Skeletal muscle proteome of dystrophin-deficient and wild-type pigs across three ages (1 to 137 of 549)

Skeletal muscle was sampled from male pigs lacking exon 52 of the dystrophin (DMD) gene and from wild-type controls, at under one week, four months and over six months of age. Without dystrophin, muscle fibres are damaged during contraction. They undergo cycles of necrosis, inflammation and regeneration, as in human Duchenne muscular dystrophy, and the pigs show this pathology from birth.

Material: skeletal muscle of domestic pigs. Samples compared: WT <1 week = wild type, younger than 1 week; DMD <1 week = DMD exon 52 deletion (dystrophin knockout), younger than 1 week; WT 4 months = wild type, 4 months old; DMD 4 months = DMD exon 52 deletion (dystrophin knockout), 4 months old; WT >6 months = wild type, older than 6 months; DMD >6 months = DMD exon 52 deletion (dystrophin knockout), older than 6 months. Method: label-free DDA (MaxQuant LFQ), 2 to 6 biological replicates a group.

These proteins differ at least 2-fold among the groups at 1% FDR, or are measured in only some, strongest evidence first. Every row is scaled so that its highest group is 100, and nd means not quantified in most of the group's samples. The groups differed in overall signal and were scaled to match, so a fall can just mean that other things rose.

• XP_003127419.3 myosin-binding protein C, fast-type; WT <1 week = 8, DMD <1 week = <1, WT 4 months = 97, DMD 4 months = 41, WT >6 months = 100, DMD >6 months = 41
• LDHA L-lactate dehydrogenase A chain; WT <1 week = 6, DMD <1 week = 2, WT 4 months = 68, DMD 4 months = 37, WT >6 months = 100, DMD >6 months = 39
• XP_020949232.1 phosphoglucomutase-1 isoform X2; WT <1 week = 6, DMD <1 week = 2, WT 4 months = 52, DMD 4 months = 30, WT >6 months = 100, DMD >6 months = 34
• XP_005655471.1 AMP deaminase 1 isoform X3; WT <1 week = 12, DMD <1 week = 2, WT 4 months = 89, DMD 4 months = 36, WT >6 months = 100, DMD >6 months = 39
• XP_003360037.3 protein-glutamine gamma-glutamyltransferase 2; WT <1 week = 18, DMD <1 week = 31, WT 4 months = 2, DMD 4 months = 100, WT >6 months = nd, DMD >6 months = 87
• XP_005660429.1 alpha-1-acid glycoprotein isoform X2; WT <1 week = 23, DMD <1 week = 100, WT 4 months = 3, DMD 4 months = 9, WT >6 months = <1, DMD >6 months = 9
• XP_003122636.2 glycogen phosphorylase, muscle form; WT <1 week = 10, DMD <1 week = 3, WT 4 months = 79, DMD 4 months = 41, WT >6 months = 100, DMD >6 months = 47
• ENO3 Beta-enolase; WT <1 week = 10, DMD <1 week = 3, WT 4 months = 71, DMD 4 months = 39, WT >6 months = 100, DMD >6 months = 42
• XP_020936354.1 phosphorylase b kinase regulatory subunit alpha, skeletal muscle isoform isoform X5; WT <1 week = 8, DMD <1 week = 1, WT 4 months = 100, DMD 4 months = 28, WT >6 months = 97, DMD >6 months = 29
• XP_003122540.1 alpha-actinin-3 isoform X2; WT <1 week = 6, DMD <1 week = 3, WT 4 months = 90, DMD 4 months = 43, WT >6 months = 100, DMD >6 months = 44
• GAPDH Glyceraldehyde-3-phosphate dehydrogenase; WT <1 week = 15, DMD <1 week = 4, WT 4 months = 80, DMD 4 months = 49, WT >6 months = 100, DMD >6 months = 49
• XP_013853733.2 phosphorylase b kinase regulatory subunit beta isoform X3; WT <1 week = 5, DMD <1 week = 2, WT 4 months = 98, DMD 4 months = 25, WT >6 months = 100, DMD >6 months = 25
• XP_020921708.1 clathrin heavy chain 1 isoform X3; WT <1 week = 43, DMD <1 week = 100, WT 4 months = 4, DMD 4 months = 23, WT >6 months = 2, DMD >6 months = 25
• XP_020946577.1 glycerol-3-phosphate dehydrogenase; WT <1 week = 13, DMD <1 week = 4, WT 4 months = 88, DMD 4 months = 63, WT >6 months = 100, DMD >6 months = 58
• GPI Glucose-6-phosphate isomerase; WT <1 week = 11, DMD <1 week = 5, WT 4 months = 77, DMD 4 months = 47, WT >6 months = 100, DMD >6 months = 48
• XP_020943663.1 fructose-bisphosphate aldolase A isoform X4; WT <1 week = 12, DMD <1 week = 4, WT 4 months = 77, DMD 4 months = 49, WT >6 months = 100, DMD >6 months = 51
• XP_020954782.1 pyruvate kinase PKM isoform X7; WT <1 week = 14, DMD <1 week = 6, WT 4 months = 74, DMD 4 months = 40, WT >6 months = 100, DMD >6 months = 47
• PFKM ATP-dependent 6-phosphofructokinase, muscle type; WT <1 week = 12, DMD <1 week = 5, WT 4 months = 68, DMD 4 months = 55, WT >6 months = 100, DMD >6 months = 57
• XP_020934104.1 phosphoglycerate mutase 2 isoform X1; WT <1 week = 13, DMD <1 week = 4, WT 4 months = 70, DMD 4 months = 40, WT >6 months = 100, DMD >6 months = 50
• CKM Creatine kinase M-type; WT <1 week = 21, DMD <1 week = 4, WT 4 months = 95, DMD 4 months = 56, WT >6 months = 100, DMD >6 months = 62
• XP_005652426.1 alpha-2-HS-glycoprotein; WT <1 week = 29, DMD <1 week = 100, WT 4 months = 6, DMD 4 months = 12, WT >6 months = 2, DMD >6 months = 16
• XP_020940050.1 PDZ and LIM domain protein 7 isoform X11; WT <1 week = 12, DMD <1 week = 3, WT 4 months = 92, DMD 4 months = 44, WT >6 months = 100, DMD >6 months = 41
• DDX39B Spliceosome RNA helicase DDX39B; WT <1 week = 44, DMD <1 week = 100, WT 4 months = nd, DMD 4 months = 10, WT >6 months = nd, DMD >6 months = 4
• XP_005657046.1 fructose-bisphosphate aldolase C isoform X1; WT <1 week = 8, DMD <1 week = 4, WT 4 months = 58, DMD 4 months = 41, WT >6 months = 100, DMD >6 months = 51
• CA3 Carbonic anhydrase 3; WT <1 week = 4, DMD <1 week = 4, WT 4 months = 76, DMD 4 months = 79, WT >6 months = 100, DMD >6 months = 93
• XP_020937243.1 cytoplasmic dynein 1 heavy chain 1; WT <1 week = 50, DMD <1 week = 100, WT 4 months = 6, DMD 4 months = 36, WT >6 months = 3, DMD >6 months = 26
• XP_020941340.1 sarcoplasmic/endoplasmic reticulum calcium ATPase 1 isoform X1; WT <1 week = 17, DMD <1 week = 6, WT 4 months = 76, DMD 4 months = 46, WT >6 months = 100, DMD >6 months = 41
• XP_020947197.1 myosin-9; WT <1 week = 42, DMD <1 week = 100, WT 4 months = 2, DMD 4 months = 19, WT >6 months = nd, DMD >6 months = 25
• XP_020934637.1 heterogeneous nuclear ribonucleoproteins A2/B1 isoform X1; WT <1 week = 55, DMD <1 week = 100, WT 4 months = 14, DMD 4 months = 21, WT >6 months = 6, DMD >6 months = 21
• PGK1 Phosphoglycerate kinase 1; WT <1 week = 17, DMD <1 week = 7, WT 4 months = 79, DMD 4 months = 42, WT >6 months = 100, DMD >6 months = 54
• AK1 Adenylate kinase isoenzyme 1; WT <1 week = 17, DMD <1 week = 4, WT 4 months = 100, DMD 4 months = 42, WT >6 months = 97, DMD >6 months = 47
• XP_020931125.1 nebulin; WT <1 week = 20, DMD <1 week = 11, WT 4 months = 83, DMD 4 months = 58, WT >6 months = 100, DMD >6 months = 59
• XP_003130317.3 laminin subunit beta-1; WT <1 week = 61, DMD <1 week = 100, WT 4 months = 25, DMD 4 months = 15, WT >6 months = 8, DMD >6 months = 3
• XP_020919685.1 heterogeneous nuclear ribonucleoprotein K isoform X3; WT <1 week = 57, DMD <1 week = 100, WT 4 months = 16, DMD 4 months = 27, WT >6 months = 10, DMD >6 months = 30
• XP_003360205.2 protein phosphatase 1 regulatory subunit 3A; WT <1 week = 39, DMD <1 week = 6, WT 4 months = 77, DMD 4 months = 61, WT >6 months = 100, DMD >6 months = 63
• NP_001161104.2 fructose-1,6-bisphosphatase isozyme 2; WT <1 week = 26, DMD <1 week = 6, WT 4 months = 100, DMD 4 months = 75, WT >6 months = 94, DMD >6 months = 61
• XP_005661752.1 stress-70 protein, mitochondrial; WT <1 week = 100, DMD <1 week = 87, WT 4 months = 27, DMD 4 months = 34, WT >6 months = 5, DMD >6 months = 22
• XP_020919438.1 ATP-dependent RNA helicase A isoform X1; WT <1 week = 48, DMD <1 week = 100, WT 4 months = nd, DMD 4 months = 8, WT >6 months = nd, DMD >6 months = 3
• MB Myoglobin; WT <1 week = 13, DMD <1 week = 4, WT 4 months = 60, DMD 4 months = 91, WT >6 months = 100, DMD >6 months = 87
• TPI1 Triosephosphate isomerase; WT <1 week = 19, DMD <1 week = 8, WT 4 months = 91, DMD 4 months = 45, WT >6 months = 100, DMD >6 months = 61
• XP_020921358.1 talin-1 isoform X5; WT <1 week = 35, DMD <1 week = 100, WT 4 months = 2, DMD 4 months = 16, WT >6 months = nd, DMD >6 months = 17
• XP_003133690.2 fibronectin; WT <1 week = 21, DMD <1 week = 100, WT 4 months = 2, DMD 4 months = 47, WT >6 months = 1, DMD >6 months = 61
• MYOZ1 Myozenin-1; WT <1 week = 28, DMD <1 week = 8, WT 4 months = 100, DMD 4 months = 69, WT >6 months = 97, DMD >6 months = 63
• XP_020919974.1 bifunctional glutamate/proline--tRNA ligase isoform X2; WT <1 week = 100, DMD <1 week = 81, WT 4 months = 7, DMD 4 months = 15, WT >6 months = nd, DMD >6 months = nd
• MYH4 Myosin-4; WT <1 week = 7, DMD <1 week = 7, WT 4 months = 90, DMD 4 months = 18, WT >6 months = 100, DMD >6 months = 24
• XP_020930619.1 nucleolin isoform X2; WT <1 week = 62, DMD <1 week = 100, WT 4 months = nd, DMD 4 months = 15, WT >6 months = nd, DMD >6 months = 5
• XP_020929418.1 nidogen-1 isoform X2; WT <1 week = 65, DMD <1 week = 100, WT 4 months = 19, DMD 4 months = 11, WT >6 months = 5, DMD >6 months = 7
• TPM1 Tropomyosin alpha-1 chain; WT <1 week = 19, DMD <1 week = 9, WT 4 months = 86, DMD 4 months = 51, WT >6 months = 100, DMD >6 months = 57
• ADSS1 Adenylosuccinate synthetase isozyme 1; WT <1 week = 34, DMD <1 week = 10, WT 4 months = 100, DMD 4 months = 95, WT >6 months = 99, DMD >6 months = 81
• XP_020934123.1; WT <1 week = 20, DMD <1 week = 15, WT 4 months = 74, DMD 4 months = 61, WT >6 months = 100, DMD >6 months = 59
• ATP2A3 Sarcoplasmic/endoplasmic reticulum calcium ATPase 3; WT <1 week = 28, DMD <1 week = 7, WT 4 months = 100, DMD 4 months = 66, WT >6 months = 79, DMD >6 months = 34
• XP_005655336.1 very long-chain specific acyl-CoA dehydrogenase, mitochondrial isoform X3; WT <1 week = 100, DMD <1 week = 37, WT 4 months = 24, DMD 4 months = 10, WT >6 months = 14, DMD >6 months = 5
• TNNT3 Troponin T, fast skeletal muscle; WT <1 week = 28, DMD <1 week = 11, WT 4 months = 100, DMD 4 months = 65, WT >6 months = 97, DMD >6 months = 58
• XP_020947146.1 probable ATP-dependent RNA helicase DDX17, partial; WT <1 week = 53, DMD <1 week = 100, WT 4 months = nd, DMD 4 months = 9, WT >6 months = nd, DMD >6 months = 8
• XP_013849669.2 neuroblast differentiation-associated protein AHNAK; WT <1 week = 46, DMD <1 week = 100, WT 4 months = 16, DMD 4 months = 44, WT >6 months = 11, DMD >6 months = 55
• XP_020923522.1 myosin-10; WT <1 week = 39, DMD <1 week = 100, WT 4 months = nd, DMD 4 months = 21, WT >6 months = nd, DMD >6 months = 7
• NP_001182041.1 protein disulfide-isomerase A3 precursor; WT <1 week = 50, DMD <1 week = 100, WT 4 months = 16, DMD 4 months = 54, WT >6 months = 6, DMD >6 months = 59
• XP_020945467.1 protein S100-A1 isoform X2; WT <1 week = nd, DMD <1 week = 3, WT 4 months = nd, DMD 4 months = 100, WT >6 months = 5, DMD >6 months = 80
• MYH1 Myosin-1; WT <1 week = 25, DMD <1 week = 12, WT 4 months = 95, DMD 4 months = 71, WT >6 months = 100, DMD >6 months = 72
• XP_020931561.1 myomesin-2; WT <1 week = 24, DMD <1 week = 11, WT 4 months = 82, DMD 4 months = 59, WT >6 months = 100, DMD >6 months = 61
• NP_001001862.1 troponin C, skeletal muscle; WT <1 week = 27, DMD <1 week = 6, WT 4 months = 97, DMD 4 months = 63, WT >6 months = 100, DMD >6 months = 76
• XP_020955035.1 spectrin beta chain, erythrocytic; WT <1 week = 100, DMD <1 week = 73, WT 4 months = nd, DMD 4 months = 21, WT >6 months = nd, DMD >6 months = 7
• XP_020930365.1 long-chain-fatty-acid--CoA ligase 1 isoform X1; WT <1 week = 100, DMD <1 week = 61, WT 4 months = 6, DMD 4 months = 6, WT >6 months = 9, DMD >6 months = 5
• NP_001231230.1 importin-5; WT <1 week = 60, DMD <1 week = 100, WT 4 months = 23, DMD 4 months = 56, WT >6 months = 8, DMD >6 months = 26
• NP_001006592.1 myosin regulatory light chain 2, skeletal muscle isoform; WT <1 week = 25, DMD <1 week = 9, WT 4 months = 92, DMD 4 months = 58, WT >6 months = 100, DMD >6 months = 66
• NP_001231061.1 serpin H1 precursor; WT <1 week = 85, DMD <1 week = 100, WT 4 months = 8, DMD 4 months = 30, WT >6 months = 6, DMD >6 months = 37
• XP_020944232.1 calsequestrin-1 isoform X1; WT <1 week = 26, DMD <1 week = 13, WT 4 months = 100, DMD 4 months = 72, WT >6 months = 80, DMD >6 months = 54
• ALDH2 Aldehyde dehydrogenase, mitochondrial; WT <1 week = 11, DMD <1 week = 7, WT 4 months = 49, DMD 4 months = 56, WT >6 months = 100, DMD >6 months = 53
• XP_020925256.1 glycogenin-1 isoform X2; WT <1 week = 28, DMD <1 week = 15, WT 4 months = 67, DMD 4 months = 69, WT >6 months = 100, DMD >6 months = 82
• XP_020939457.1 interleukin enhancer-binding factor 3 isoform X4; WT <1 week = 52, DMD <1 week = 100, WT 4 months = nd, DMD 4 months = 9, WT >6 months = nd, DMD >6 months = 7
• SERPINA1 Alpha-1-antitrypsin; WT <1 week = 39, DMD <1 week = 100, WT 4 months = 5, DMD 4 months = 22, WT >6 months = 8, DMD >6 months = 37
• ANXA1 Annexin A1; WT <1 week = 23, DMD <1 week = 83, WT 4 months = 6, DMD 4 months = 63, WT >6 months = 8, DMD >6 months = 100
• NP_001137400.1 xin actin-binding repeat-containing protein 1; WT <1 week = 17, DMD <1 week = 100, WT 4 months = 15, DMD 4 months = 46, WT >6 months = 3, DMD >6 months = 60
• NP_001163988.1 actin, alpha cardiac muscle 1; WT <1 week = 80, DMD <1 week = 100, WT 4 months = 14, DMD 4 months = 67, WT >6 months = 8, DMD >6 months = 66
• XP_020940122.1 laminin subunit alpha-2; WT <1 week = 80, DMD <1 week = 100, WT 4 months = 32, DMD 4 months = 14, WT >6 months = 8, DMD >6 months = nd
• NP_001230144.1 exportin-2; WT <1 week = 75, DMD <1 week = 100, WT 4 months = nd, DMD 4 months = 32, WT >6 months = nd, DMD >6 months = 8
• XP_020939989.1 heterogeneous nuclear ribonucleoprotein H isoform X7; WT <1 week = 63, DMD <1 week = 100, WT 4 months = 9, DMD 4 months = 23, WT >6 months = nd, DMD >6 months = 18
• XP_003129051.1 electron transfer flavoprotein-ubiquinone oxidoreductase, mitochondrial isoform X1; WT <1 week = 100, DMD <1 week = 69, WT 4 months = nd, DMD 4 months = 10, WT >6 months = nd, DMD >6 months = nd
• XP_013850634.1 matrin-3 isoform X4; WT <1 week = 62, DMD <1 week = 100, WT 4 months = nd, DMD 4 months = 12, WT >6 months = nd, DMD >6 months = nd
• XP_020929556.1 heterogeneous nuclear ribonucleoprotein F; WT <1 week = 50, DMD <1 week = 100, WT 4 months = nd, DMD 4 months = 12, WT >6 months = nd, DMD >6 months = 14
• NP_001027530.1 troponin I, fast skeletal muscle; WT <1 week = 26, DMD <1 week = 9, WT 4 months = 91, DMD 4 months = 63, WT >6 months = 100, DMD >6 months = 64
• XP_020946619.1 parvalbumin alpha isoform X2; WT <1 week = 7, DMD <1 week = nd, WT 4 months = 86, DMD 4 months = 7, WT >6 months = 100, DMD >6 months = 21
• XP_020931560.1 titin; WT <1 week = 29, DMD <1 week = 21, WT 4 months = 91, DMD 4 months = 63, WT >6 months = 100, DMD >6 months = 66
• XP_020940040.1 PDZ and LIM domain protein 7 isoform X6; WT <1 week = 7, DMD <1 week = nd, WT 4 months = 65, DMD 4 months = 29, WT >6 months = 100, DMD >6 months = 26
• XP_020930797.1 heterogeneous nuclear ribonucleoprotein A3 isoform X5; WT <1 week = 64, DMD <1 week = 100, WT 4 months = 10, DMD 4 months = 32, WT >6 months = nd, DMD >6 months = 23
• RPLP0 Large ribosomal subunit protein uL10; WT <1 week = 64, DMD <1 week = 100, WT 4 months = 31, DMD 4 months = 34, WT >6 months = 16, DMD >6 months = 38
• XP_020951193.1 myomesin-3 isoform X2; WT <1 week = 76, DMD <1 week = 93, WT 4 months = 7, DMD 4 months = 100, WT >6 months = 15, DMD >6 months = 72
• RPSA Small ribosomal subunit protein uS2; WT <1 week = 68, DMD <1 week = 100, WT 4 months = 24, DMD 4 months = 35, WT >6 months = 16, DMD >6 months = 33
• CFL1 Cofilin-1; WT <1 week = 40, DMD <1 week = 100, WT 4 months = 12, DMD 4 months = 37, WT >6 months = 9, DMD >6 months = 46
• XP_013846116.1 nucleophosmin; WT <1 week = 30, DMD <1 week = 100, WT 4 months = 11, DMD 4 months = 15, WT >6 months = nd, DMD >6 months = 11
• HPX Hemopexin; WT <1 week = 12, DMD <1 week = 7, WT 4 months = 23, DMD 4 months = 65, WT >6 months = 24, DMD >6 months = 100
• XP_005654810.2 heterogeneous nuclear ribonucleoprotein M isoform X1; WT <1 week = 58, DMD <1 week = 100, WT 4 months = nd, DMD 4 months = 10, WT >6 months = nd, DMD >6 months = 10
• RACK1 Small ribosomal subunit protein RACK1; WT <1 week = 70, DMD <1 week = 100, WT 4 months = 36, DMD 4 months = 45, WT >6 months = 19, DMD >6 months = 44
• CALR Calreticulin; WT <1 week = 60, DMD <1 week = 100, WT 4 months = 32, DMD 4 months = 49, WT >6 months = 14, DMD >6 months = 44
• XP_020944416.1 14-3-3 protein zeta/delta isoform X1; WT <1 week = 45, DMD <1 week = 100, WT 4 months = 21, DMD 4 months = 47, WT >6 months = 16, DMD >6 months = 62
• XP_020951143.1 basement membrane-specific heparan sulfate proteoglycan core protein isoform X5; WT <1 week = 77, DMD <1 week = 100, WT 4 months = 40, DMD 4 months = 14, WT >6 months = 13, DMD >6 months = 11
• NP_001230226.1 collagen alpha-1(III) chain precursor; WT <1 week = 7, DMD <1 week = 100, WT 4 months = nd, DMD 4 months = 6, WT >6 months = nd, DMD >6 months = 9
• RPS21 Small ribosomal subunit protein eS21; WT <1 week = 66, DMD <1 week = 100, WT 4 months = 23, DMD 4 months = 37, WT >6 months = 18, DMD >6 months = 40
• CLU Clusterin; WT <1 week = 5, DMD <1 week = 100, WT 4 months = nd, DMD 4 months = 24, WT >6 months = nd, DMD >6 months = 23
• XP_003358947.2 T-complex protein 1 subunit theta; WT <1 week = 69, DMD <1 week = 100, WT 4 months = 39, DMD 4 months = 53, WT >6 months = 15, DMD >6 months = 49
• RNH1 Ribonuclease inhibitor; WT <1 week = 44, DMD <1 week = 100, WT 4 months = 17, DMD 4 months = 90, WT >6 months = 23, DMD >6 months = 99
• XP_003129141.2 starch-binding domain-containing protein 1; WT <1 week = 30, DMD <1 week = 18, WT 4 months = 84, DMD 4 months = 61, WT >6 months = 100, DMD >6 months = 54
• XP_020936634.1 tropomyosin beta chain isoform X1; WT <1 week = 31, DMD <1 week = 17, WT 4 months = 96, DMD 4 months = 74, WT >6 months = 100, DMD >6 months = 78
• VIM Vimentin; WT <1 week = 33, DMD <1 week = 100, WT 4 months = 13, DMD 4 months = 48, WT >6 months = 12, DMD >6 months = 73
• XP_001927782.1 polyadenylate-binding protein 1; WT <1 week = 57, DMD <1 week = 100, WT 4 months = nd, DMD 4 months = 16, WT >6 months = nd, DMD >6 months = 12
• XP_020937987.1 myozenin-3 isoform X2; WT <1 week = 19, DMD <1 week = 9, WT 4 months = 73, DMD 4 months = 44, WT >6 months = 100, DMD >6 months = 55
• XP_003123930.2 lamin-B1; WT <1 week = 68, DMD <1 week = 100, WT 4 months = nd, DMD 4 months = 32, WT >6 months = nd, DMD >6 months = 16
• XP_005665357.1 myomesin-1 isoform X1; WT <1 week = 31, DMD <1 week = 24, WT 4 months = 86, DMD 4 months = 68, WT >6 months = 100, DMD >6 months = 71
• XP_005661711.1 heat shock 70 kDa protein 4; WT <1 week = 63, DMD <1 week = 100, WT 4 months = 9, DMD 4 months = 50, WT >6 months = nd, DMD >6 months = 34
• XP_020925016.1 cullin-associated NEDD8-dissociated protein 2 isoform X1; WT <1 week = 51, DMD <1 week = 14, WT 4 months = 100, DMD 4 months = 88, WT >6 months = 83, DMD >6 months = 74
• XP_013849361.2 spectrin alpha chain, non-erythrocytic 1; WT <1 week = 95, DMD <1 week = 100, WT 4 months = 14, DMD 4 months = 53, WT >6 months = nd, DMD >6 months = 45
• CTSB Cathepsin B; WT <1 week = 10, DMD <1 week = 100, WT 4 months = nd, DMD 4 months = 26, WT >6 months = nd, DMD >6 months = 33
• NP_001280073.1 phosphorylase b kinase gamma catalytic chain, skeletal muscle/heart isoform; WT <1 week = 14, DMD <1 week = nd, WT 4 months = 98, DMD 4 months = 28, WT >6 months = 100, DMD >6 months = 35
• XP_005659575.1 tropomyosin alpha-1 chain isoform X7; WT <1 week = 16, DMD <1 week = 11, WT 4 months = 90, DMD 4 months = 43, WT >6 months = 100, DMD >6 months = 58
• XP_020944105.1 prelamin-A/C isoform X1; WT <1 week = 41, DMD <1 week = 100, WT 4 months = 27, DMD 4 months = 55, WT >6 months = 24, DMD >6 months = 66
• XP_005663322.1 nestin; WT <1 week = 16, DMD <1 week = 100, WT 4 months = nd, DMD 4 months = 26, WT >6 months = nd, DMD >6 months = 21
• XP_020930866.1 tensin-1; WT <1 week = 9, DMD <1 week = 100, WT 4 months = nd, DMD 4 months = nd, WT >6 months = nd, DMD >6 months = nd
• XP_001927992.1 lactoylglutathione lyase; WT <1 week = 20, DMD <1 week = 19, WT 4 months = 82, DMD 4 months = 40, WT >6 months = 100, DMD >6 months = 57
• RPS3 Small ribosomal subunit protein uS3; WT <1 week = 72, DMD <1 week = 100, WT 4 months = 22, DMD 4 months = 38, WT >6 months = 14, DMD >6 months = 30
• PCMT1 Protein-L-isoaspartate(D-aspartate) O-methyltransferase; WT <1 week = 30, DMD <1 week = 22, WT 4 months = 84, DMD 4 months = 48, WT >6 months = 100, DMD >6 months = 65
• RPS17 Small ribosomal subunit protein eS17; WT <1 week = 63, DMD <1 week = 100, WT 4 months = 17, DMD 4 months = 34, WT >6 months = nd, DMD >6 months = 27
• XP_020950008.1 heterogeneous nuclear ribonucleoprotein L; WT <1 week = 51, DMD <1 week = 100, WT 4 months = nd, DMD 4 months = 26, WT >6 months = nd, DMD >6 months = 8
• XP_020954092.1 histone H2A type 1; WT <1 week = 71, DMD <1 week = 100, WT 4 months = 31, DMD 4 months = 48, WT >6 months = 20, DMD >6 months = 38
• XP_020944848.1 junctophilin-1; WT <1 week = 34, DMD <1 week = 17, WT 4 months = 90, DMD 4 months = 69, WT >6 months = 100, DMD >6 months = 56
• RPS12 Small ribosomal subunit protein eS12; WT <1 week = 61, DMD <1 week = 100, WT 4 months = 32, DMD 4 months = 37, WT >6 months = 23, DMD >6 months = 43
• XP_003357976.1 actin, cytoplasmic 2; WT <1 week = 38, DMD <1 week = 100, WT 4 months = 16, DMD 4 months = 44, WT >6 months = 14, DMD >6 months = 56
• XP_020957544.1 heterogeneous nuclear ribonucleoprotein D0 isoform X4; WT <1 week = 58, DMD <1 week = 100, WT 4 months = 22, DMD 4 months = 28, WT >6 months = nd, DMD >6 months = 25
• NP_001093666.1 eukaryotic initiation factor 4A-I; WT <1 week = 36, DMD <1 week = 100, WT 4 months = 13, DMD 4 months = 15, WT >6 months = 20, DMD >6 months = 24
• XP_020951556.1 splicing factor, proline- and glutamine-rich isoform X1; WT <1 week = 58, DMD <1 week = 100, WT 4 months = nd, DMD 4 months = 21, WT >6 months = nd, DMD >6 months = 11
• NP_999539.2 myosin light chain 1/3, skeletal muscle isoform; WT <1 week = 29, DMD <1 week = 17, WT 4 months = 100, DMD 4 months = 61, WT >6 months = 89, DMD >6 months = 61
• VTN Vitronectin; WT <1 week = 3, DMD <1 week = 100, WT 4 months = nd, DMD 4 months = nd, WT >6 months = nd, DMD >6 months = 3
• NP_001034835.1 fatty acid-binding protein 5; WT <1 week = 78, DMD <1 week = 100, WT 4 months = 35, DMD 4 months = 28, WT >6 months = 24, DMD >6 months = 38
• XP_020943881.1 spectrin beta chain, non-erythrocytic 1 isoform X1; WT <1 week = 77, DMD <1 week = 100, WT 4 months = nd, DMD 4 months = 17, WT >6 months = nd, DMD >6 months = 16
• ACTA1 Actin, alpha skeletal muscle; WT <1 week = 28, DMD <1 week = 25, WT 4 months = 86, DMD 4 months = 60, WT >6 months = 100, DMD >6 months = 69
• XP_005663515.1 tropomodulin-4 isoform X1; WT <1 week = 29, DMD <1 week = 20, WT 4 months = 92, DMD 4 months = 64, WT >6 months = 100, DMD >6 months = 55
• APOA1 Apolipoprotein A-I; WT <1 week = 70, DMD <1 week = 100, WT 4 months = 10, DMD 4 months = 21, WT >6 months = 12, DMD >6 months = 37
• XP_003127984.1 plasminogen activator inhibitor 1 RNA-binding protein isoform X1; WT <1 week = 77, DMD <1 week = 100, WT 4 months = 17, DMD 4 months = nd, WT >6 months = 10, DMD >6 months = 29

Fast-fibre glycolytic enzymes such as LDHA, beta-enolase, GAPDH and muscle glycogen phosphorylase rise steeply from newborn to older wild-type muscle, and are lower in mutants at four months and beyond. This fits the loss of fast glycolytic fibres in dystrophic muscle. Newborn mutant muscle is richest in plasma proteins (alpha-1-acid glycoprotein, fetuin-A) and in non-muscle proteins such as myosin-9 and clathrin, consistent with inflammatory infiltration and regeneration; transglutaminase 2 is strongly raised in older mutants.